== LC-MS positive-mode metabolite profile of lungs from lean and db/db female mice exposed to ozone or air ==

Wild-type C57BL/6J and leptin-receptor-deficient db/db female mice were exposed for 3 hours to room air or 2 ppm ozone, and their blood-flushed lungs were taken 24 hours later. db/db mice are obese and diabetic. Ozone oxidatively damages the airway lining and triggers inflammation.

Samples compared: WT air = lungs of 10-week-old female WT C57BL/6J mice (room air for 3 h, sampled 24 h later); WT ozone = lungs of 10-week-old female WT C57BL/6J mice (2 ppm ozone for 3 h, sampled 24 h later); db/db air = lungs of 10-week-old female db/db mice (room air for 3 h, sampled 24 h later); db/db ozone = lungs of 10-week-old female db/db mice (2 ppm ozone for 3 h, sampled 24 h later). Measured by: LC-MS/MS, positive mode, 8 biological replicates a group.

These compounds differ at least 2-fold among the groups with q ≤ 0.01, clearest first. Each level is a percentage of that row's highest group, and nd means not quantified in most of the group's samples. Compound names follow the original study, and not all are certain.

{"metabolite": "Ophthalmic acid", "WT air": 54, "WT ozone": 100, "db/db air": 31, "db/db ozone": 19}
{"metabolite": "Isovalerylcarnitine", "WT air": 71, "WT ozone": 37, "db/db air": 100, "db/db ozone": 84}
{"metabolite": "LPE 22:5", "WT air": 59, "WT ozone": 15, "db/db air": 88, "db/db ozone": 100}
{"metabolite": "Deoxycarnitine", "WT air": 100, "WT ozone": 57, "db/db air": 53, "db/db ozone": 40}
{"metabolite": "IMP", "WT air": 43, "WT ozone": 33, "db/db air": 81, "db/db ozone": 100}
{"metabolite": "LPC 22:5", "WT air": 53, "WT ozone": 13, "db/db air": 86, "db/db ozone": 100}
{"metabolite": "Stachydrine", "WT air": 82, "WT ozone": 35, "db/db air": 100, "db/db ozone": 59}
{"metabolite": "LPC 18:2", "WT air": 86, "WT ozone": 23, "db/db air": 79, "db/db ozone": 100}
{"metabolite": "LPC 16:1", "WT air": 75, "WT ozone": 29, "db/db air": 100, "db/db ozone": 80}
{"metabolite": "LPC 14:0", "WT air": 83, "WT ozone": 32, "db/db air": 100, "db/db ozone": 57}
{"metabolite": "Glutathione", "WT air": 48, "WT ozone": 100, "db/db air": 35, "db/db ozone": 76}
{"metabolite": "CAR 18:0", "WT air": 100, "WT ozone": 54, "db/db air": 92, "db/db ozone": 48}

Glutathione and ophthalmic acid, a marker of glutathione synthesis under oxidative stress, both peak in ozone-exposed wild-type lungs. Several lysophosphatidylcholines are lowest in that same group. Because whole lung was sampled, the profile mixes many cell types, and some residual blood is possible despite perfusion.